**Phosphosites in human MDA-MB-231 breast cancer cells after 4 h and 24 h of the MNK/p70S6K inhibitor HSND80 (rows 1–85 of 170)**

Triple-negative MDA-MB-231 breast cancer cells were treated with 500 nM HSND80 or DMSO vehicle for 4 or 24 hours, and phosphopeptides were enriched from digested lysates before measurement. HSND80, a ponatinib-derived morpholino nicotinamide, inhibits MNK1/2, which phosphorylate eIF4E, and p70S6K, which phosphorylates ribosomal protein S6 and other growth-related substrates downstream of mTORC1.

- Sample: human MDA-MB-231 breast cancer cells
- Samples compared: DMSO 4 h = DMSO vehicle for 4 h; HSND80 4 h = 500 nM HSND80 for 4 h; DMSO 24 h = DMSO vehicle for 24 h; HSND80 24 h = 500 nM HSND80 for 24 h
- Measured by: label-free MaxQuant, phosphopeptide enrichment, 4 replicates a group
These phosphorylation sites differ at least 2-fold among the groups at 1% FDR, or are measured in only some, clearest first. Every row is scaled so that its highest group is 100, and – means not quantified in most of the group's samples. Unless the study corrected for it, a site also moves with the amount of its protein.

{"gene_name": "PALLD", "site": "S893", "protein_id": "Q8WX93", "protein": "Palladin", "DMSO 4 h": 100, "HSND80 4 h": 11, "DMSO 24 h": 78, "HSND80 24 h": 20}
{"gene_name": "PDCD4", "site": "S457", "protein_id": "Q53EL6", "protein": "Programmed cell death protein 4", "DMSO 4 h": 17, "HSND80 4 h": 11, "DMSO 24 h": 40, "HSND80 24 h": 100}
{"gene_name": "DHX29", "site": "S200", "protein_id": "Q7Z478", "protein": "ATP-dependent RNA helicase DHX29", "DMSO 4 h": 100, "HSND80 4 h": 42, "DMSO 24 h": 81, "HSND80 24 h": 17}
{"gene_name": "PEA15", "site": "S104", "protein_id": "Q15121", "protein": "Astrocytic phosphoprotein PEA-15", "DMSO 4 h": 100, "HSND80 4 h": 78, "DMSO 24 h": 80, "HSND80 24 h": 5}
{"gene_name": "RPS6", "site": "S236", "protein_id": "P62753", "protein": "Small ribosomal subunit protein eS6", "DMSO 4 h": 5, "HSND80 4 h": "–", "DMSO 24 h": 100, "HSND80 24 h": "–"}
{"gene_name": "SNTB2", "site": "S393", "protein_id": "Q13425", "protein": "Beta-2-syntrophin", "DMSO 4 h": 83, "HSND80 4 h": 6, "DMSO 24 h": 100, "HSND80 24 h": "–"}
{"gene_name": "PNN", "site": "S96", "protein_id": "Q9H307", "protein": "Pinin", "DMSO 4 h": 3, "HSND80 4 h": 77, "DMSO 24 h": 100, "HSND80 24 h": 99}
{"gene_name": "ARHGEF11", "site": "S556", "protein_id": "O15085", "protein": "Rho guanine nucleotide exchange factor 11", "DMSO 4 h": 92, "HSND80 4 h": 11, "DMSO 24 h": 100, "HSND80 24 h": 21}
{"gene_name": "DDX27", "site": "S25", "protein_id": "Q96GQ7", "protein": "Probable ATP-dependent RNA helicase DDX27", "DMSO 4 h": 5, "HSND80 4 h": 20, "DMSO 24 h": 24, "HSND80 24 h": 100}
{"gene_name": "DDX27", "site": "S23", "protein_id": "Q96GQ7", "protein": "Probable ATP-dependent RNA helicase DDX27", "DMSO 4 h": 5, "HSND80 4 h": 20, "DMSO 24 h": 21, "HSND80 24 h": 100}
{"gene_name": "NIBAN2", "site": "S691", "protein_id": "Q96TA1", "protein": "Protein Niban 2", "DMSO 4 h": 100, "HSND80 4 h": 27, "DMSO 24 h": 88, "HSND80 24 h": 24}
{"gene_name": "NIBAN2", "site": "S646", "protein_id": "Q96TA1", "protein": "Protein Niban 2", "DMSO 4 h": 98, "HSND80 4 h": 15, "DMSO 24 h": 100, "HSND80 24 h": 47}
{"gene_name": "NPM1", "site": "S293", "protein_id": "P06748", "protein": "Nucleophosmin", "DMSO 4 h": 62, "HSND80 4 h": 19, "DMSO 24 h": 100, "HSND80 24 h": 42}
{"gene_name": "OPTN", "site": "S526", "protein_id": "Q96CV9", "protein": "Optineurin", "DMSO 4 h": 100, "HSND80 4 h": 18, "DMSO 24 h": 99, "HSND80 24 h": 41}
{"gene_name": "POLR1G", "site": "S136", "protein_id": "O15446", "protein": "DNA-directed RNA polymerase I subunit RPA34", "DMSO 4 h": 100, "HSND80 4 h": 45, "DMSO 24 h": 59, "HSND80 24 h": 19}
{"gene_name": "TPD52L2", "site": "S12", "protein_id": "O43399", "protein": "Tumor protein D54", "DMSO 4 h": 100, "HSND80 4 h": 70, "DMSO 24 h": 79, "HSND80 24 h": 21}
{"gene_name": "TACC1", "site": "S276", "protein_id": "O75410", "protein": "Transforming acidic coiled-coil-containing protein 1", "DMSO 4 h": 100, "HSND80 4 h": 21, "DMSO 24 h": 84, "HSND80 24 h": 31}
{"gene_name": "AHNAK", "site": "S5110", "protein_id": "Q09666", "protein": "Neuroblast differentiation-associated protein AHNAK", "DMSO 4 h": 100, "HSND80 4 h": 21, "DMSO 24 h": 53, "HSND80 24 h": 42}
{"gene_name": "SCRIB", "site": "S835", "protein_id": "A0A0G2JNZ2", "protein": "Protein scribble homolog", "DMSO 4 h": 100, "HSND80 4 h": 19, "DMSO 24 h": 86, "HSND80 24 h": 30}
{"gene_name": "NCL", "site": "S67", "protein_id": "P19338", "protein": "Nucleolin", "DMSO 4 h": 100, "HSND80 4 h": 95, "DMSO 24 h": 63, "HSND80 24 h": 22}
{"gene_name": "TPD52", "site": "S176", "protein_id": "P55327", "protein": "Tumor protein D52", "DMSO 4 h": 20, "HSND80 4 h": 41, "DMSO 24 h": 15, "HSND80 24 h": 100}
{"gene_name": "MTA2", "site": "T505", "protein_id": "O94776", "protein": "Metastasis-associated protein MTA2", "DMSO 4 h": 100, "HSND80 4 h": 43, "DMSO 24 h": 46, "HSND80 24 h": 21}
{"gene_name": "NIBAN2", "site": "S696", "protein_id": "Q96TA1", "protein": "Protein Niban 2", "DMSO 4 h": 100, "HSND80 4 h": 25, "DMSO 24 h": 87, "HSND80 24 h": 19}
{"gene_name": "MARCKS", "site": "S159", "protein_id": "P29966", "protein": "Myristoylated alanine-rich C-kinase substrate", "DMSO 4 h": 36, "HSND80 4 h": 17, "DMSO 24 h": 60, "HSND80 24 h": 100}
{"gene_name": "OPTN", "site": "S342", "protein_id": "Q96CV9", "protein": "Optineurin", "DMSO 4 h": 33, "HSND80 4 h": 49, "DMSO 24 h": 20, "HSND80 24 h": 100}
{"gene_name": "EGFR", "site": "T693", "protein_id": "P00533", "protein": "Epidermal growth factor receptor", "DMSO 4 h": 100, "HSND80 4 h": 24, "DMSO 24 h": 65, "HSND80 24 h": 30}
{"gene_name": "SKP1", "site": "T131", "protein_id": "P63208", "protein": "S-phase kinase-associated protein 1", "DMSO 4 h": 76, "HSND80 4 h": 32, "DMSO 24 h": 100, "HSND80 24 h": 27}
{"gene_name": "STMN1", "site": "S25", "protein_id": "P16949", "protein": "Stathmin", "DMSO 4 h": 100, "HSND80 4 h": 31, "DMSO 24 h": 76, "HSND80 24 h": 28}
{"gene_name": "CDK17", "site": "S137", "protein_id": "Q00537", "protein": "Cyclin-dependent kinase 17", "DMSO 4 h": 100, "HSND80 4 h": "–", "DMSO 24 h": 52, "HSND80 24 h": 23}
{"gene_name": "POLR1G", "site": "S128", "protein_id": "O15446", "protein": "DNA-directed RNA polymerase I subunit RPA34", "DMSO 4 h": 65, "HSND80 4 h": 100, "DMSO 24 h": 69, "HSND80 24 h": 22}
{"gene_name": "CLK4", "site": "S136", "protein_id": "Q9HAZ1", "protein": "Dual specificity protein kinase CLK4", "DMSO 4 h": 21, "HSND80 4 h": 42, "DMSO 24 h": 25, "HSND80 24 h": 100}
{"gene_name": "SPATS2L", "site": "S195", "protein_id": "Q9NUQ6", "protein": "SPATS2-like protein", "DMSO 4 h": 95, "HSND80 4 h": 100, "DMSO 24 h": 70, "HSND80 24 h": 28}
{"gene_name": "CAP1", "site": "S308", "protein_id": "Q01518", "protein": "Adenylyl cyclase-associated protein 1", "DMSO 4 h": 70, "HSND80 4 h": 20, "DMSO 24 h": 100, "HSND80 24 h": 41}
{"gene_name": "BAIAP2", "site": "S325", "protein_id": "Q9UQB8", "protein": "Brain-specific angiogenesis inhibitor 1-associated protein 2", "DMSO 4 h": 100, "HSND80 4 h": 30, "DMSO 24 h": 77, "HSND80 24 h": 25}
{"gene_name": "MARCKSL1", "site": "S104", "protein_id": "P49006", "protein": "MARCKS-related protein", "DMSO 4 h": 27, "HSND80 4 h": 23, "DMSO 24 h": 47, "HSND80 24 h": 100}
{"gene_name": "SH3BP4", "site": "S131", "protein_id": "Q9P0V3", "protein": "SH3 domain-binding protein 4", "DMSO 4 h": 100, "HSND80 4 h": 44, "DMSO 24 h": 56, "HSND80 24 h": 21}
{"gene_name": "SPECC1L", "site": "S384", "protein_id": "Q69YQ0", "protein": "Cytospin-A", "DMSO 4 h": 39, "HSND80 4 h": 29, "DMSO 24 h": 23, "HSND80 24 h": 100}
{"gene_name": "SH3PXD2A", "site": "S421", "protein_id": "Q5TCZ1", "protein": "SH3 and PX domain-containing protein 2A", "DMSO 4 h": 47, "HSND80 4 h": 23, "DMSO 24 h": 100, "HSND80 24 h": 42}
{"gene_name": "ZC3HC1", "site": "S354", "protein_id": "Q86WB0", "protein": "Nuclear-interacting partner of ALK", "DMSO 4 h": 98, "HSND80 4 h": 19, "DMSO 24 h": 100, "HSND80 24 h": 87}
{"gene_name": "PRRC2A", "site": "S456", "protein_id": "P48634", "protein": "Protein PRRC2A", "DMSO 4 h": 100, "HSND80 4 h": 79, "DMSO 24 h": 24, "HSND80 24 h": 38}
{"gene_name": "AJUBA", "site": "S263", "protein_id": "Q96IF1", "protein": "LIM domain-containing protein ajuba", "DMSO 4 h": 76, "HSND80 4 h": 28, "DMSO 24 h": 78, "HSND80 24 h": 100}
{"gene_name": "ESYT2", "site": "S691", "protein_id": "A0FGR8", "protein": "Extended synaptotagmin-2", "DMSO 4 h": "–", "HSND80 4 h": 31, "DMSO 24 h": 15, "HSND80 24 h": 100}
{"gene_name": "STMN1", "site": "S16", "protein_id": "P16949", "protein": "Stathmin", "DMSO 4 h": 100, "HSND80 4 h": 17, "DMSO 24 h": 96, "HSND80 24 h": 49}
{"gene_name": "MORC2", "site": "T723", "protein_id": "Q9Y6X9", "protein": "ATPase MORC2", "DMSO 4 h": 84, "HSND80 4 h": 100, "DMSO 24 h": 53, "HSND80 24 h": 26}
{"gene_name": "NOP2", "site": "S67", "protein_id": "P46087", "protein": "28S rRNA (cytosine(4447)-C(5))-methyltransferase", "DMSO 4 h": 82, "HSND80 4 h": 100, "DMSO 24 h": 60, "HSND80 24 h": 25}
{"gene_name": "TRIM28", "site": "S473", "protein_id": "Q13263", "protein": "Transcription intermediary factor 1-beta", "DMSO 4 h": 100, "HSND80 4 h": 25, "DMSO 24 h": 77, "HSND80 24 h": 52}
{"gene_name": "NCOR2", "site": "S956", "protein_id": "Q9Y618", "protein": "Nuclear receptor corepressor 2", "DMSO 4 h": 100, "HSND80 4 h": 99, "DMSO 24 h": 56, "HSND80 24 h": 31}
{"gene_name": "CSNK2B", "site": "S205", "protein_id": "P67870", "protein": "Casein kinase II subunit beta", "DMSO 4 h": 100, "HSND80 4 h": 53, "DMSO 24 h": 57, "HSND80 24 h": 17}
{"gene_name": "DNMBP", "site": "S659", "protein_id": "Q6XZF7", "protein": "Dynamin-binding protein", "DMSO 4 h": 87, "HSND80 4 h": 35, "DMSO 24 h": 100, "HSND80 24 h": 28}
{"gene_name": "MTFR1L", "site": "S238", "protein_id": "Q9H019", "protein": "Mitochondrial fission regulator 1-like", "DMSO 4 h": 31, "HSND80 4 h": 38, "DMSO 24 h": 45, "HSND80 24 h": 100}
{"gene_name": "SLC9A3R2", "site": "S20", "protein_id": "H3BN50", "protein": "Na(+)/H(+) exchange regulatory cofactor NHE-RF2", "DMSO 4 h": 100, "HSND80 4 h": 30, "DMSO 24 h": 78, "HSND80 24 h": 24}
{"gene_name": "DSTN", "site": "S3", "protein_id": "P60981", "protein": "Destrin", "DMSO 4 h": 100, "HSND80 4 h": 77, "DMSO 24 h": 18, "HSND80 24 h": 26}
{"gene_name": "DPYD", "site": "S905", "protein_id": "Q12882", "protein": "Dihydropyrimidine dehydrogenase [NADP(+)]", "DMSO 4 h": 30, "HSND80 4 h": 45, "DMSO 24 h": 100, "HSND80 24 h": 73}
{"gene_name": "MIS18BP1", "site": "S690", "protein_id": "Q6P0N0", "protein": "Mis18-binding protein 1", "DMSO 4 h": 74, "HSND80 4 h": 100, "DMSO 24 h": 70, "HSND80 24 h": 33}
{"gene_name": "AP3D1", "site": "S685", "protein_id": "O14617", "protein": "AP-3 complex subunit delta-1", "DMSO 4 h": 100, "HSND80 4 h": 18, "DMSO 24 h": 73, "HSND80 24 h": 19}
{"gene_name": "FLNC", "site": "S2233", "protein_id": "Q14315", "protein": "Filamin-C", "DMSO 4 h": 100, "HSND80 4 h": 90, "DMSO 24 h": 22, "HSND80 24 h": 56}
{"gene_name": "SCRIB", "site": "S1348", "protein_id": "A0A0G2JNZ2", "protein": "Protein scribble homolog", "DMSO 4 h": 70, "HSND80 4 h": "–", "DMSO 24 h": 100, "HSND80 24 h": 22}
{"gene_name": "MYO18A", "site": "S1970", "protein_id": "Q92614", "protein": "Unconventional myosin-XVIIIa", "DMSO 4 h": 35, "HSND80 4 h": 35, "DMSO 24 h": 54, "HSND80 24 h": 100}
{"gene_name": "AHNAK", "site": "S135", "protein_id": "Q09666", "protein": "Neuroblast differentiation-associated protein AHNAK", "DMSO 4 h": 100, "HSND80 4 h": 25, "DMSO 24 h": 92, "HSND80 24 h": 23}
{"gene_name": "TUFT1", "site": "S378", "protein_id": "Q9NNX1", "protein": "Tuftelin", "DMSO 4 h": 100, "HSND80 4 h": 53, "DMSO 24 h": 43, "HSND80 24 h": 32}
{"gene_name": "IRS2", "site": "S560", "protein_id": "Q9Y4H2", "protein": "Insulin receptor substrate 2", "DMSO 4 h": 100, "HSND80 4 h": 26, "DMSO 24 h": 46, "HSND80 24 h": "–"}
{"gene_name": "CDK13", "site": "S439", "protein_id": "Q14004", "protein": "Cyclin-dependent kinase 13", "DMSO 4 h": 23, "HSND80 4 h": 85, "DMSO 24 h": 35, "HSND80 24 h": 100}
{"gene_name": "SERBP1", "site": "S330", "protein_id": "Q8NC51", "protein": "SERPINE1 mRNA-binding protein 1", "DMSO 4 h": 49, "HSND80 4 h": 83, "DMSO 24 h": 26, "HSND80 24 h": 100}
{"gene_name": "SMAD3", "site": "T8", "protein_id": "P84022", "protein": "Mothers against decapentaplegic homolog 3", "DMSO 4 h": 81, "HSND80 4 h": 32, "DMSO 24 h": 100, "HSND80 24 h": "–"}
{"gene_name": "LIG3", "site": "S210", "protein_id": "P49916", "protein": "DNA ligase 3", "DMSO 4 h": 93, "HSND80 4 h": 100, "DMSO 24 h": 83, "HSND80 24 h": 23}
{"gene_name": "CCDC6", "site": "S240", "protein_id": "Q16204", "protein": "Coiled-coil domain-containing protein 6", "DMSO 4 h": 91, "HSND80 4 h": 29, "DMSO 24 h": 100, "HSND80 24 h": 69}
{"gene_name": "CALD1", "site": "S789", "protein_id": "Q05682", "protein": "Caldesmon", "DMSO 4 h": 90, "HSND80 4 h": 59, "DMSO 24 h": 100, "HSND80 24 h": 36}
{"gene_name": "MARCKS", "site": "S170", "protein_id": "P29966", "protein": "Myristoylated alanine-rich C-kinase substrate", "DMSO 4 h": 44, "HSND80 4 h": 24, "DMSO 24 h": 78, "HSND80 24 h": 100}
{"gene_name": "CFL2", "site": "S3", "protein_id": "Q9Y281", "protein": "Cofilin-2", "DMSO 4 h": 100, "HSND80 4 h": 80, "DMSO 24 h": 28, "HSND80 24 h": 35}
{"gene_name": "SPDL1", "site": "S515", "protein_id": "Q96EA4", "protein": "Protein Spindly", "DMSO 4 h": 74, "HSND80 4 h": 100, "DMSO 24 h": 38, "HSND80 24 h": 24}
{"gene_name": "POLA1", "site": "S209", "protein_id": "P09884", "protein": "DNA polymerase alpha catalytic subunit", "DMSO 4 h": 73, "HSND80 4 h": 100, "DMSO 24 h": 63, "HSND80 24 h": 34}
{"gene_name": "IRS2", "site": "S577", "protein_id": "Q9Y4H2", "protein": "Insulin receptor substrate 2", "DMSO 4 h": 100, "HSND80 4 h": 25, "DMSO 24 h": 65, "HSND80 24 h": 46}
{"gene_name": "NIBAN2", "site": "S641", "protein_id": "Q96TA1", "protein": "Protein Niban 2", "DMSO 4 h": 100, "HSND80 4 h": 34, "DMSO 24 h": 83, "HSND80 24 h": 28}
{"gene_name": "RPL14", "site": "S139", "protein_id": "P50914", "protein": "Large ribosomal subunit protein eL14", "DMSO 4 h": 100, "HSND80 4 h": 93, "DMSO 24 h": 75, "HSND80 24 h": 32}
{"gene_name": "ZC3HC1", "site": "S370", "protein_id": "Q86WB0", "protein": "Nuclear-interacting partner of ALK", "DMSO 4 h": 28, "HSND80 4 h": 57, "DMSO 24 h": 100, "HSND80 24 h": "–"}
{"gene_name": "RIC8A", "site": "S502", "protein_id": "Q9NPQ8", "protein": "Synembryn-A", "DMSO 4 h": 52, "HSND80 4 h": 100, "DMSO 24 h": 40, "HSND80 24 h": 26}
{"gene_name": "DNMT1", "site": "S127", "protein_id": "P26358", "protein": "DNA (cytosine-5)-methyltransferase 1", "DMSO 4 h": 100, "HSND80 4 h": 78, "DMSO 24 h": 70, "HSND80 24 h": 30}
{"gene_name": "TOR1AIP1", "site": "S79", "protein_id": "Q5JTV8", "protein": "Torsin-1A-interacting protein 1", "DMSO 4 h": 48, "HSND80 4 h": 36, "DMSO 24 h": 82, "HSND80 24 h": 100}
{"gene_name": "SLC35B2", "site": "S427", "protein_id": "Q8TB61", "protein": "Adenosine 3'-phospho 5'-phosphosulfate transporter 1", "DMSO 4 h": 95, "HSND80 4 h": "–", "DMSO 24 h": 100, "HSND80 24 h": 32}
{"gene_name": "WAPL", "site": "S544", "protein_id": "Q7Z5K2", "protein": "Wings apart-like protein homolog", "DMSO 4 h": 100, "HSND80 4 h": 90, "DMSO 24 h": 76, "HSND80 24 h": 29}
{"gene_name": "STMN1", "site": "S31", "protein_id": "P16949", "protein": "Stathmin", "DMSO 4 h": 100, "HSND80 4 h": "–", "DMSO 24 h": 61, "HSND80 24 h": 27}
{"gene_name": "CDKN3", "site": "S14 and/or S15", "protein_id": "Q16667", "protein": "Cyclin-dependent kinase inhibitor 3", "DMSO 4 h": 100, "HSND80 4 h": 44, "DMSO 24 h": 70, "HSND80 24 h": 27}
{"gene_name": "LIMA1", "site": "S225", "protein_id": "Q9UHB6", "protein": "LIM domain and actin-binding protein 1", "DMSO 4 h": 100, "HSND80 4 h": 28, "DMSO 24 h": 33, "HSND80 24 h": 33}
{"gene_name": "THRAP3", "site": "S575", "protein_id": "Q9Y2W1", "protein": "Thyroid hormone receptor-associated protein 3", "DMSO 4 h": "–", "HSND80 4 h": 30, "DMSO 24 h": 42, "HSND80 24 h": 100}
{"gene_name": "ARHGEF2", "site": "S782", "protein_id": "Q92974", "protein": "Rho guanine nucleotide exchange factor 2", "DMSO 4 h": 27, "HSND80 4 h": 28, "DMSO 24 h": 44, "HSND80 24 h": 100}

Many sites are lower in both drug-treated groups than in the matching vehicle samples. Examples include palladin S893, ARHGEF11 S556, several Niban 2 sites, optineurin S526 and EGFR T693. Ribosomal protein S6 S236, a known p70S6K site, was not detected after HSND80 at either time, and these site intensities are not corrected for changes in total protein.